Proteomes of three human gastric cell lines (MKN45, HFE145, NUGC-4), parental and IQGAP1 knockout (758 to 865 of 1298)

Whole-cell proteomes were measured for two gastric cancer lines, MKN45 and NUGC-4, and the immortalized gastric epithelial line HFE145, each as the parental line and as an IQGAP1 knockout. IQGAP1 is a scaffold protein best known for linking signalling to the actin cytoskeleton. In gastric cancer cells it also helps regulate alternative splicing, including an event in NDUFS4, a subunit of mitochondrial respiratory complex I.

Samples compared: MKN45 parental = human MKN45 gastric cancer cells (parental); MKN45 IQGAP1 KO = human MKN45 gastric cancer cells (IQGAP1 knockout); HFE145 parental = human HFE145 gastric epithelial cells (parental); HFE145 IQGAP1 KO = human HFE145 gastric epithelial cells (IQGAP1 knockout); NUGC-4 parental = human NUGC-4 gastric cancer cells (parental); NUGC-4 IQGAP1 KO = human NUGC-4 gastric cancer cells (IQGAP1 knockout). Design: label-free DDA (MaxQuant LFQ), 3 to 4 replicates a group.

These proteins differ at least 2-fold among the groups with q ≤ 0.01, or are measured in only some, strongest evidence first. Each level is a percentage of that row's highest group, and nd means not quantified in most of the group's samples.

NDUFV2 (NADH dehydrogenase [ubiquinone] flavoprotein 2, mitochondrial) [P19404]: MKN45 parental = 65, MKN45 IQGAP1 KO = 60, HFE145 parental = 37, HFE145 IQGAP1 KO = nd, NUGC-4 parental = 100, NUGC-4 IQGAP1 KO = 91; CUL2 (Cullin-2) [Q13617]: MKN45 parental = 40, MKN45 IQGAP1 KO = 25, HFE145 parental = 100, HFE145 IQGAP1 KO = 70, NUGC-4 parental = nd, NUGC-4 IQGAP1 KO = 48; COX7A2 (Cytochrome c oxidase subunit 7A2, mitochondrial) [P14406]: MKN45 parental = 50, MKN45 IQGAP1 KO = 51, HFE145 parental = 22, HFE145 IQGAP1 KO = nd, NUGC-4 parental = 100, NUGC-4 IQGAP1 KO = nd; FKBP11 (Peptidyl-prolyl cis-trans isomerase FKBP11) [Q9NYL4]: MKN45 parental = 81, MKN45 IQGAP1 KO = 31, HFE145 parental = nd, HFE145 IQGAP1 KO = nd, NUGC-4 parental = 100, NUGC-4 IQGAP1 KO = 61; SUPV3L1 (ATP-dependent RNA helicase SUPV3L1, mitochondrial) [Q8IYB8]: MKN45 parental = 79, MKN45 IQGAP1 KO = 64, HFE145 parental = 36, HFE145 IQGAP1 KO = nd, NUGC-4 parental = 100, NUGC-4 IQGAP1 KO = 70; MRPS28 (Small ribosomal subunit protein bS1m) [Q9Y2Q9]: MKN45 parental = 70, MKN45 IQGAP1 KO = 62, HFE145 parental = 32, HFE145 IQGAP1 KO = nd, NUGC-4 parental = 100, NUGC-4 IQGAP1 KO = 81; NDUFC2/NDUFC2-KCTD14 (NADH dehydrogenase [ubiquinone] 1 subunit C2) [O95298]: MKN45 parental = 56, MKN45 IQGAP1 KO = 53, HFE145 parental = 40, HFE145 IQGAP1 KO = 30, NUGC-4 parental = 87, NUGC-4 IQGAP1 KO = 100; ACTR1A (Alpha-centractin) [P61163]: MKN45 parental = 36, MKN45 IQGAP1 KO = 42, HFE145 parental = 100, HFE145 IQGAP1 KO = 86, NUGC-4 parental = 43, NUGC-4 IQGAP1 KO = 38; NDRG1 (Protein NDRG1) [Q92597]: MKN45 parental = 30, MKN45 IQGAP1 KO = 30, HFE145 parental = 100, HFE145 IQGAP1 KO = 73, NUGC-4 parental = 37, NUGC-4 IQGAP1 KO = 46; QARS1 (Glutamine--tRNA ligase) [P47897]: MKN45 parental = 86, MKN45 IQGAP1 KO = 87, HFE145 parental = 100, HFE145 IQGAP1 KO = 90, NUGC-4 parental = 41, NUGC-4 IQGAP1 KO = 38; CCDC6 (Coiled-coil domain-containing protein 6) [Q16204]: MKN45 parental = 100, MKN45 IQGAP1 KO = 94, HFE145 parental = 48, HFE145 IQGAP1 KO = 45, NUGC-4 parental = 29, NUGC-4 IQGAP1 KO = 50; YME1L1 (ATP-dependent zinc metalloprotease YME1L1) [Q96TA2]: MKN45 parental = 100, MKN45 IQGAP1 KO = 65, HFE145 parental = 45, HFE145 IQGAP1 KO = 29, NUGC-4 parental = 80, NUGC-4 IQGAP1 KO = 59; STT3B (Dolichyl-diphosphooligosaccharide--protein glycosyltransferase subunit STT3B) [Q8TCJ2]: MKN45 parental = 61, MKN45 IQGAP1 KO = 86, HFE145 parental = 63, HFE145 IQGAP1 KO = 40, NUGC-4 parental = 100, NUGC-4 IQGAP1 KO = 57; SEC22B (Vesicle-trafficking protein SEC22b) [O75396]: MKN45 parental = 45, MKN45 IQGAP1 KO = 55, HFE145 parental = 45, HFE145 IQGAP1 KO = 46, NUGC-4 parental = 100, NUGC-4 IQGAP1 KO = 79; EIF2S2 (Eukaryotic translation initiation factor 2 subunit 2) [P20042]: MKN45 parental = 58, MKN45 IQGAP1 KO = 48, HFE145 parental = 100, HFE145 IQGAP1 KO = 97, NUGC-4 parental = 40, NUGC-4 IQGAP1 KO = 41; HPRT1 (Hypoxanthine-guanine phosphoribosyltransferase) [P00492]: MKN45 parental = 38, MKN45 IQGAP1 KO = 54, HFE145 parental = 91, HFE145 IQGAP1 KO = 100, NUGC-4 parental = 61, NUGC-4 IQGAP1 KO = 77; CRAT (Carnitine O-acetyltransferase) [P43155]: MKN45 parental = nd, MKN45 IQGAP1 KO = nd, HFE145 parental = 32, HFE145 IQGAP1 KO = nd, NUGC-4 parental = 100, NUGC-4 IQGAP1 KO = 79; GALNT1 (Polypeptide N-acetylgalactosaminyltransferase 1) [Q10472]: MKN45 parental = 69, MKN45 IQGAP1 KO = 100, HFE145 parental = nd, HFE145 IQGAP1 KO = nd, NUGC-4 parental = 33, NUGC-4 IQGAP1 KO = 29; NCLN (BOS complex subunit NCLN) [Q969V3]: MKN45 parental = 82, MKN45 IQGAP1 KO = 90, HFE145 parental = 50, HFE145 IQGAP1 KO = 36, NUGC-4 parental = 100, NUGC-4 IQGAP1 KO = 57; NDUFB1 (NADH dehydrogenase [ubiquinone] 1 beta subcomplex subunit 1) [O75438]: MKN45 parental = 65, MKN45 IQGAP1 KO = 39, HFE145 parental = 71, HFE145 IQGAP1 KO = nd, NUGC-4 parental = 100, NUGC-4 IQGAP1 KO = 88; CAPN2 (Calpain-2 catalytic subunit) [P17655]: MKN45 parental = 33, MKN45 IQGAP1 KO = 50, HFE145 parental = 100, HFE145 IQGAP1 KO = 100, NUGC-4 parental = 32, NUGC-4 IQGAP1 KO = nd; ACAD9 (Complex I assembly factor ACAD9, mitochondrial) [Q9H845]: MKN45 parental = 74, MKN45 IQGAP1 KO = 100, HFE145 parental = 32, HFE145 IQGAP1 KO = 19, NUGC-4 parental = 100, NUGC-4 IQGAP1 KO = 68; PSMC2 (26S proteasome regulatory subunit 7) [P35998]: MKN45 parental = 76, MKN45 IQGAP1 KO = 75, HFE145 parental = 91, HFE145 IQGAP1 KO = 100, NUGC-4 parental = 40, NUGC-4 IQGAP1 KO = 50; AP1M1 (AP-1 complex subunit mu-1) [Q9BXS5]: MKN45 parental = 39, MKN45 IQGAP1 KO = 45, HFE145 parental = 97, HFE145 IQGAP1 KO = 100, NUGC-4 parental = 37, NUGC-4 IQGAP1 KO = 41; DNAJA3 (DnaJ homolog subfamily A member 3, mitochondrial) [Q96EY1]: MKN45 parental = 54, MKN45 IQGAP1 KO = 30, HFE145 parental = nd, HFE145 IQGAP1 KO = nd, NUGC-4 parental = 100, NUGC-4 IQGAP1 KO = 77; STX12 (Syntaxin-12) [Q86Y82]: MKN45 parental = 42, MKN45 IQGAP1 KO = 37, HFE145 parental = 68, HFE145 IQGAP1 KO = 84, NUGC-4 parental = 100, NUGC-4 IQGAP1 KO = 98.
ABHD12 (Lysophosphatidylserine lipase ABHD12) [Q8N2K0]: MKN45 parental = 72, MKN45 IQGAP1 KO = 100, HFE145 parental = 58, HFE145 IQGAP1 KO = 31, NUGC-4 parental = 76, NUGC-4 IQGAP1 KO = 33; DHRS4 (Dehydrogenase/reductase SDR family member 4) [Q9BTZ2]: MKN45 parental = nd, MKN45 IQGAP1 KO = 29, HFE145 parental = nd, HFE145 IQGAP1 KO = nd, NUGC-4 parental = 100, NUGC-4 IQGAP1 KO = 65; EMC2 (ER membrane protein complex subunit 2) [Q15006]: MKN45 parental = 58, MKN45 IQGAP1 KO = 64, HFE145 parental = 50, HFE145 IQGAP1 KO = 37, NUGC-4 parental = 100, NUGC-4 IQGAP1 KO = 63; PDHB (Pyruvate dehydrogenase E1 component subunit beta, mitochondrial) [P11177]: MKN45 parental = 100, MKN45 IQGAP1 KO = 89, HFE145 parental = 43, HFE145 IQGAP1 KO = 30, NUGC-4 parental = 49, NUGC-4 IQGAP1 KO = 36; RNF214 (RING finger protein 214) [Q8ND24]: MKN45 parental = 99, MKN45 IQGAP1 KO = 100, HFE145 parental = 56, HFE145 IQGAP1 KO = 57, NUGC-4 parental = 34, NUGC-4 IQGAP1 KO = 53; COMMD9 (COMM domain-containing protein 9) [Q9P000]: MKN45 parental = nd, MKN45 IQGAP1 KO = nd, HFE145 parental = 73, HFE145 IQGAP1 KO = 100, NUGC-4 parental = 39, NUGC-4 IQGAP1 KO = 51; EXOC5 (Exocyst complex component 5) [O00471]: MKN45 parental = 47, MKN45 IQGAP1 KO = 55, HFE145 parental = 94, HFE145 IQGAP1 KO = 100, NUGC-4 parental = 38, NUGC-4 IQGAP1 KO = nd; MESD (LRP chaperone MESD) [Q14696]: MKN45 parental = 86, MKN45 IQGAP1 KO = 77, HFE145 parental = 50, HFE145 IQGAP1 KO = 27, NUGC-4 parental = 100, NUGC-4 IQGAP1 KO = 86; SDHB (Succinate dehydrogenase [ubiquinone] iron-sulfur subunit, mitochondrial) [P21912]: MKN45 parental = 60, MKN45 IQGAP1 KO = 61, HFE145 parental = 49, HFE145 IQGAP1 KO = 27, NUGC-4 parental = 100, NUGC-4 IQGAP1 KO = 67; CLCC1 (Chloride channel CLIC-like protein 1) [Q96S66]: MKN45 parental = 72, MKN45 IQGAP1 KO = 100, HFE145 parental = 32, HFE145 IQGAP1 KO = 39, NUGC-4 parental = 68, NUGC-4 IQGAP1 KO = 49; STX7 (Syntaxin-7) [O15400]: MKN45 parental = 49, MKN45 IQGAP1 KO = 44, HFE145 parental = 91, HFE145 IQGAP1 KO = 100, NUGC-4 parental = 81, NUGC-4 IQGAP1 KO = 71; DPM1 (Dolichol-phosphate mannosyltransferase subunit 1) [O60762]: MKN45 parental = 61, MKN45 IQGAP1 KO = 68, HFE145 parental = 57, HFE145 IQGAP1 KO = 37, NUGC-4 parental = 100, NUGC-4 IQGAP1 KO = 94; LPCAT2 (Lysophosphatidylcholine acyltransferase 2) [Q7L5N7]: MKN45 parental = 38, MKN45 IQGAP1 KO = 42, HFE145 parental = 100, HFE145 IQGAP1 KO = 74, NUGC-4 parental = 76, NUGC-4 IQGAP1 KO = 51; PPP2R1A (Serine/threonine-protein phosphatase 2A 65 kDa regulatory subunit A alpha isoform) [P30153]: MKN45 parental = 66, MKN45 IQGAP1 KO = 63, HFE145 parental = 82, HFE145 IQGAP1 KO = 100, NUGC-4 parental = 40, NUGC-4 IQGAP1 KO = 58; AIP (AH receptor-interacting protein) [O00170]: MKN45 parental = 100, MKN45 IQGAP1 KO = 90, HFE145 parental = 73, HFE145 IQGAP1 KO = 71, NUGC-4 parental = 38, NUGC-4 IQGAP1 KO = 100; AHCYL2 (Adenosylhomocysteinase 3) [Q96HN2]: MKN45 parental = 37, MKN45 IQGAP1 KO = 44, HFE145 parental = 53, HFE145 IQGAP1 KO = 77, NUGC-4 parental = 100, NUGC-4 IQGAP1 KO = 100; CHORDC1 (Cysteine and histidine-rich domain-containing protein 1) [Q9UHD1]: MKN45 parental = 84, MKN45 IQGAP1 KO = 100, HFE145 parental = 40, HFE145 IQGAP1 KO = 37, NUGC-4 parental = 46, NUGC-4 IQGAP1 KO = 56; RCN1 (Reticulocalbin-1) [Q15293]: MKN45 parental = 72, MKN45 IQGAP1 KO = 100, HFE145 parental = 39, HFE145 IQGAP1 KO = 35, NUGC-4 parental = 86, NUGC-4 IQGAP1 KO = 64; SERPINB5 (Serpin B5) [P36952]: MKN45 parental = 70, MKN45 IQGAP1 KO = 100, HFE145 parental = nd, HFE145 IQGAP1 KO = nd, NUGC-4 parental = nd, NUGC-4 IQGAP1 KO = 29; PTGS2 (Prostaglandin G/H synthase 2) [P35354]: MKN45 parental = 100, MKN45 IQGAP1 KO = 39, HFE145 parental = nd, HFE145 IQGAP1 KO = nd, NUGC-4 parental = nd, NUGC-4 IQGAP1 KO = nd; STIM1 (Stromal interaction molecule 1) [Q13586]: MKN45 parental = 77, MKN45 IQGAP1 KO = 100, HFE145 parental = 73, HFE145 IQGAP1 KO = 61, NUGC-4 parental = 36, NUGC-4 IQGAP1 KO = nd; CSE1L (Exportin-2) [P55060]: MKN45 parental = 61, MKN45 IQGAP1 KO = 53, HFE145 parental = 97, HFE145 IQGAP1 KO = 100, NUGC-4 parental = 27, NUGC-4 IQGAP1 KO = 25; LCP1 (Plastin-2) [P13796]: MKN45 parental = 100, MKN45 IQGAP1 KO = 25, HFE145 parental = nd, HFE145 IQGAP1 KO = nd, NUGC-4 parental = nd, NUGC-4 IQGAP1 KO = nd; FKBP4 (Peptidyl-prolyl cis-trans isomerase FKBP4) [Q02790]: MKN45 parental = 56, MKN45 IQGAP1 KO = 54, HFE145 parental = 38, HFE145 IQGAP1 KO = 48, NUGC-4 parental = 68, NUGC-4 IQGAP1 KO = 100; FKBP9 (Peptidyl-prolyl cis-trans isomerase FKBP9) [O95302]: MKN45 parental = 43, MKN45 IQGAP1 KO = 37, HFE145 parental = 27, HFE145 IQGAP1 KO = 36, NUGC-4 parental = 93, NUGC-4 IQGAP1 KO = 100; CAST (Calpastatin) [P20810]: MKN45 parental = 37, MKN45 IQGAP1 KO = 35, HFE145 parental = 100, HFE145 IQGAP1 KO = 95, NUGC-4 parental = nd, NUGC-4 IQGAP1 KO = nd.
CDCP1 (CUB domain-containing protein 1) [Q9H5V8]: MKN45 parental = 78, MKN45 IQGAP1 KO = 78, HFE145 parental = 100, HFE145 IQGAP1 KO = 42, NUGC-4 parental = 32, NUGC-4 IQGAP1 KO = 49; SAMM50 (Sorting and assembly machinery component 50 homolog) [Q9Y512]: MKN45 parental = 87, MKN45 IQGAP1 KO = 94, HFE145 parental = 56, HFE145 IQGAP1 KO = 28, NUGC-4 parental = 100, NUGC-4 IQGAP1 KO = 55; NUP214 (Nuclear pore complex protein Nup214) [P35658]: MKN45 parental = 45, MKN45 IQGAP1 KO = 41, HFE145 parental = 43, HFE145 IQGAP1 KO = 44, NUGC-4 parental = 82, NUGC-4 IQGAP1 KO = 100; EIF3M (Eukaryotic translation initiation factor 3 subunit M) [Q7L2H7]: MKN45 parental = 56, MKN45 IQGAP1 KO = 67, HFE145 parental = 90, HFE145 IQGAP1 KO = 100, NUGC-4 parental = 46, NUGC-4 IQGAP1 KO = 43; TMED10 (Transmembrane emp24 domain-containing protein 10) [P49755]: MKN45 parental = 87, MKN45 IQGAP1 KO = 100, HFE145 parental = 43, HFE145 IQGAP1 KO = 43, NUGC-4 parental = 85, NUGC-4 IQGAP1 KO = 54; TMCO1 (Calcium load-activated calcium channel) [Q9UM00]: MKN45 parental = 100, MKN45 IQGAP1 KO = 91, HFE145 parental = 49, HFE145 IQGAP1 KO = 40, NUGC-4 parental = 92, NUGC-4 IQGAP1 KO = 53; RAB21 (Ras-related protein Rab-21) [Q9UL25]: MKN45 parental = 99, MKN45 IQGAP1 KO = 100, HFE145 parental = 48, HFE145 IQGAP1 KO = 46, NUGC-4 parental = 70, NUGC-4 IQGAP1 KO = 57; MUC1 (Mucin-1) [P15941]: MKN45 parental = 33, MKN45 IQGAP1 KO = 25, HFE145 parental = nd, HFE145 IQGAP1 KO = nd, NUGC-4 parental = 100, NUGC-4 IQGAP1 KO = 54; SELENOT (Thioredoxin reductase-like selenoprotein T) [P62341]: MKN45 parental = 42, MKN45 IQGAP1 KO = 49, HFE145 parental = nd, HFE145 IQGAP1 KO = 24, NUGC-4 parental = 100, NUGC-4 IQGAP1 KO = 56; GPAT3 (Glycerol-3-phosphate acyltransferase 3) [Q53EU6]: MKN45 parental = 39, MKN45 IQGAP1 KO = 62, HFE145 parental = nd, HFE145 IQGAP1 KO = nd, NUGC-4 parental = 100, NUGC-4 IQGAP1 KO = 71; EIF4A1 (Eukaryotic initiation factor 4A-I) [P60842]: MKN45 parental = 68, MKN45 IQGAP1 KO = 57, HFE145 parental = 100, HFE145 IQGAP1 KO = 93, NUGC-4 parental = 38, NUGC-4 IQGAP1 KO = 36; SLC38A1 (Sodium-coupled neutral amino acid symporter 1) [Q9H2H9]: MKN45 parental = 100, MKN45 IQGAP1 KO = 89, HFE145 parental = nd, HFE145 IQGAP1 KO = nd, NUGC-4 parental = 39, NUGC-4 IQGAP1 KO = nd; RPN2 (Dolichyl-diphosphooligosaccharide--protein glycosyltransferase subunit 2) [P04844]: MKN45 parental = 77, MKN45 IQGAP1 KO = 88, HFE145 parental = 58, HFE145 IQGAP1 KO = 43, NUGC-4 parental = 100, NUGC-4 IQGAP1 KO = 60; CNP (2',3'-cyclic-nucleotide 3'-phosphodiesterase) [P09543]: MKN45 parental = 40, MKN45 IQGAP1 KO = 49, HFE145 parental = 89, HFE145 IQGAP1 KO = 100, NUGC-4 parental = 47, NUGC-4 IQGAP1 KO = 68; ABCF2 (ATP-binding cassette sub-family F member 2) [Q9UG63]: MKN45 parental = 100, MKN45 IQGAP1 KO = 77, HFE145 parental = 99, HFE145 IQGAP1 KO = 87, NUGC-4 parental = 35, NUGC-4 IQGAP1 KO = nd; FARSB (Phenylalanine--tRNA ligase beta subunit) [Q9NSD9]: MKN45 parental = 49, MKN45 IQGAP1 KO = 58, HFE145 parental = 100, HFE145 IQGAP1 KO = 87, NUGC-4 parental = 81, NUGC-4 IQGAP1 KO = 93; MAP2K1 (Dual specificity mitogen-activated protein kinase kinase 1) [Q02750]: MKN45 parental = 100, MKN45 IQGAP1 KO = 88, HFE145 parental = 92, HFE145 IQGAP1 KO = 55, NUGC-4 parental = 43, NUGC-4 IQGAP1 KO = 34; METAP1 (Methionine aminopeptidase 1) [P53582]: MKN45 parental = 51, MKN45 IQGAP1 KO = 45, HFE145 parental = 88, HFE145 IQGAP1 KO = 100, NUGC-4 parental = 49, NUGC-4 IQGAP1 KO = 43; MRPL43 (Large ribosomal subunit protein mL43) [Q8N983]: MKN45 parental = 52, MKN45 IQGAP1 KO = 44, HFE145 parental = 35, HFE145 IQGAP1 KO = nd, NUGC-4 parental = 100, NUGC-4 IQGAP1 KO = 70; PDHA1 (Pyruvate dehydrogenase E1 component subunit alpha, somatic form, mitochondrial) [P08559]: MKN45 parental = 100, MKN45 IQGAP1 KO = 67, HFE145 parental = 47, HFE145 IQGAP1 KO = 40, NUGC-4 parental = 49, NUGC-4 IQGAP1 KO = 29; NPEPPS (Puromycin-sensitive aminopeptidase) [P55786]: MKN45 parental = 43, MKN45 IQGAP1 KO = 50, HFE145 parental = 77, HFE145 IQGAP1 KO = 100, NUGC-4 parental = 42, NUGC-4 IQGAP1 KO = 47; PMPCB (Mitochondrial-processing peptidase subunit beta) [O75439]: MKN45 parental = 80, MKN45 IQGAP1 KO = 54, HFE145 parental = 38, HFE145 IQGAP1 KO = 37, NUGC-4 parental = 100, NUGC-4 IQGAP1 KO = 74; RPS20 (Small ribosomal subunit protein uS10) [P60866]: MKN45 parental = 62, MKN45 IQGAP1 KO = 67, HFE145 parental = 82, HFE145 IQGAP1 KO = 100, NUGC-4 parental = 41, NUGC-4 IQGAP1 KO = 43; GALNT7 (N-acetylgalactosaminyltransferase 7) [Q86SF2]: MKN45 parental = 45, MKN45 IQGAP1 KO = 100, HFE145 parental = nd, HFE145 IQGAP1 KO = nd, NUGC-4 parental = 27, NUGC-4 IQGAP1 KO = 16; RUVBL2 (RuvB-like 2) [Q9Y230]: MKN45 parental = 88, MKN45 IQGAP1 KO = 100, HFE145 parental = 88, HFE145 IQGAP1 KO = 93, NUGC-4 parental = 46, NUGC-4 IQGAP1 KO = 58; YWHAG (14-3-3 protein gamma) [P61981]: MKN45 parental = 65, MKN45 IQGAP1 KO = 80, HFE145 parental = 89, HFE145 IQGAP1 KO = 100, NUGC-4 parental = 42, NUGC-4 IQGAP1 KO = 43.
DLG1 (Disks large homolog 1) [Q12959]: MKN45 parental = 23, MKN45 IQGAP1 KO = 51, HFE145 parental = 91, HFE145 IQGAP1 KO = 100, NUGC-4 parental = nd, NUGC-4 IQGAP1 KO = nd; EIF3F (Eukaryotic translation initiation factor 3 subunit F) [O00303]: MKN45 parental = 53, MKN45 IQGAP1 KO = 48, HFE145 parental = 91, HFE145 IQGAP1 KO = 100, NUGC-4 parental = 43, NUGC-4 IQGAP1 KO = 49; APOO (MICOS complex subunit MIC26) [Q9BUR5]: MKN45 parental = 100, MKN45 IQGAP1 KO = 92, HFE145 parental = 43, HFE145 IQGAP1 KO = nd, NUGC-4 parental = 59, NUGC-4 IQGAP1 KO = 38; SDCBP (Syntenin-1) [O00560]: MKN45 parental = 83, MKN45 IQGAP1 KO = 33, HFE145 parental = 54, HFE145 IQGAP1 KO = 51, NUGC-4 parental = 79, NUGC-4 IQGAP1 KO = 100; ERLIN2 (Erlin-2) [O94905]: MKN45 parental = 45, MKN45 IQGAP1 KO = 57, HFE145 parental = 79, HFE145 IQGAP1 KO = 48, NUGC-4 parental = 100, NUGC-4 IQGAP1 KO = 82; TK1 (Thymidine kinase, cytosolic) [P04183]: MKN45 parental = nd, MKN45 IQGAP1 KO = nd, HFE145 parental = 74, HFE145 IQGAP1 KO = 100, NUGC-4 parental = 41, NUGC-4 IQGAP1 KO = 41; TMPO (Lamina-associated polypeptide 2, isoform alpha) [P42166]: MKN45 parental = 52, MKN45 IQGAP1 KO = 35, HFE145 parental = 76, HFE145 IQGAP1 KO = 76, NUGC-4 parental = 98, NUGC-4 IQGAP1 KO = 100; MRPL40 (Large ribosomal subunit protein mL40) [Q9NQ50]: MKN45 parental = 59, MKN45 IQGAP1 KO = 53, HFE145 parental = 33, HFE145 IQGAP1 KO = nd, NUGC-4 parental = 100, NUGC-4 IQGAP1 KO = 70; SIGMAR1 (Sigma non-opioid intracellular receptor 1) [Q99720]: MKN45 parental = 46, MKN45 IQGAP1 KO = 45, HFE145 parental = 35, HFE145 IQGAP1 KO = nd, NUGC-4 parental = 100, NUGC-4 IQGAP1 KO = 53; TMEM245 (Transmembrane protein 245) [Q9H330]: MKN45 parental = 40, MKN45 IQGAP1 KO = 43, HFE145 parental = 62, HFE145 IQGAP1 KO = 50, NUGC-4 parental = 100, NUGC-4 IQGAP1 KO = 71; ADD1 (Alpha-adducin) [P35611]: MKN45 parental = nd, MKN45 IQGAP1 KO = 36, HFE145 parental = 100, HFE145 IQGAP1 KO = 85, NUGC-4 parental = 49, NUGC-4 IQGAP1 KO = nd; EXOC7 (Exocyst complex component 7) [Q9UPT5]: MKN45 parental = 42, MKN45 IQGAP1 KO = 50, HFE145 parental = 83, HFE145 IQGAP1 KO = 100, NUGC-4 parental = 39, NUGC-4 IQGAP1 KO = nd; MYDGF (Myeloid-derived growth factor) [Q969H8]: MKN45 parental = 53, MKN45 IQGAP1 KO = 70, HFE145 parental = 39, HFE145 IQGAP1 KO = 37, NUGC-4 parental = 100, NUGC-4 IQGAP1 KO = 55; STRAP (Serine-threonine kinase receptor-associated protein) [Q9Y3F4]: MKN45 parental = 78, MKN45 IQGAP1 KO = 70, HFE145 parental = 73, HFE145 IQGAP1 KO = 100, NUGC-4 parental = 45, NUGC-4 IQGAP1 KO = 54; GFPT1 (Glutamine--fructose-6-phosphate aminotransferase [isomerizing] 1) [Q06210]: MKN45 parental = 56, MKN45 IQGAP1 KO = 43, HFE145 parental = 40, HFE145 IQGAP1 KO = 43, NUGC-4 parental = 68, NUGC-4 IQGAP1 KO = 100; BZW2 (eIF5-mimic protein 1) [Q9Y6E2]: MKN45 parental = 100, MKN45 IQGAP1 KO = 81, HFE145 parental = 45, HFE145 IQGAP1 KO = 57, NUGC-4 parental = 93, NUGC-4 IQGAP1 KO = 90; QSOX2 (Sulfhydryl oxidase 2) [Q6ZRP7]: MKN45 parental = 100, MKN45 IQGAP1 KO = 88, HFE145 parental = 36, HFE145 IQGAP1 KO = 23, NUGC-4 parental = 83, NUGC-4 IQGAP1 KO = 47; SNAP23 (Synaptosomal-associated protein 23) [O00161]: MKN45 parental = 54, MKN45 IQGAP1 KO = 62, HFE145 parental = 100, HFE145 IQGAP1 KO = 85, NUGC-4 parental = 37, NUGC-4 IQGAP1 KO = 53; OXA1L (Mitochondrial inner membrane protein OXA1L) [Q15070]: MKN45 parental = 100, MKN45 IQGAP1 KO = 78, HFE145 parental = 30, HFE145 IQGAP1 KO = nd, NUGC-4 parental = 74, NUGC-4 IQGAP1 KO = 52; TOR4A (Torsin-4A) [Q9NXH8]: MKN45 parental = 73, MKN45 IQGAP1 KO = 86, HFE145 parental = 39, HFE145 IQGAP1 KO = 39, NUGC-4 parental = 100, NUGC-4 IQGAP1 KO = 68; ELMOD2 (ELMO domain-containing protein 2) [Q8IZ81]: MKN45 parental = 69, MKN45 IQGAP1 KO = 100, HFE145 parental = 29, HFE145 IQGAP1 KO = nd, NUGC-4 parental = 43, NUGC-4 IQGAP1 KO = nd; CDS2 (Phosphatidate cytidylyltransferase 2) [O95674]: MKN45 parental = 82, MKN45 IQGAP1 KO = 100, HFE145 parental = 79, HFE145 IQGAP1 KO = 38, NUGC-4 parental = nd, NUGC-4 IQGAP1 KO = nd; SNX17 (Sorting nexin-17) [Q15036]: MKN45 parental = 56, MKN45 IQGAP1 KO = 31, HFE145 parental = 94, HFE145 IQGAP1 KO = 100, NUGC-4 parental = 64, NUGC-4 IQGAP1 KO = nd; ANXA11 (Annexin A11) [P50995]: MKN45 parental = 78, MKN45 IQGAP1 KO = 79, HFE145 parental = 40, HFE145 IQGAP1 KO = 45, NUGC-4 parental = 58, NUGC-4 IQGAP1 KO = 100; TARS1 (Threonine--tRNA ligase 1, cytoplasmic) [P26639]: MKN45 parental = 100, MKN45 IQGAP1 KO = 72, HFE145 parental = 39, HFE145 IQGAP1 KO = 41, NUGC-4 parental = 45, NUGC-4 IQGAP1 KO = 36; MRPS7 (Small ribosomal subunit protein uS7m) [Q9Y2R9]: MKN45 parental = 81, MKN45 IQGAP1 KO = 65, HFE145 parental = nd, HFE145 IQGAP1 KO = 36, NUGC-4 parental = 100, NUGC-4 IQGAP1 KO = 81.
NAP1L4 (Nucleosome assembly protein 1-like 4) [Q99733]: MKN45 parental = 65, MKN45 IQGAP1 KO = 58, HFE145 parental = 69, HFE145 IQGAP1 KO = 100, NUGC-4 parental = 42, NUGC-4 IQGAP1 KO = 48; DHCR24 (Delta(24)-sterol reductase) [Q15392]: MKN45 parental = 47, MKN45 IQGAP1 KO = 36, HFE145 parental = 41, HFE145 IQGAP1 KO = 43, NUGC-4 parental = 100, NUGC-4 IQGAP1 KO = 70; BCS1L (Mitochondrial chaperone BCS1) [Q9Y276]: MKN45 parental = 69, MKN45 IQGAP1 KO = 55, HFE145 parental = 38, HFE145 IQGAP1 KO = nd, NUGC-4 parental = 100, NUGC-4 IQGAP1 KO = 67; ARL1 (ADP-ribosylation factor-like protein 1) [P40616]: MKN45 parental = 69, MKN45 IQGAP1 KO = 75, HFE145 parental = 50, HFE145 IQGAP1 KO = 39, NUGC-4 parental = 97, NUGC-4 IQGAP1 KO = 100.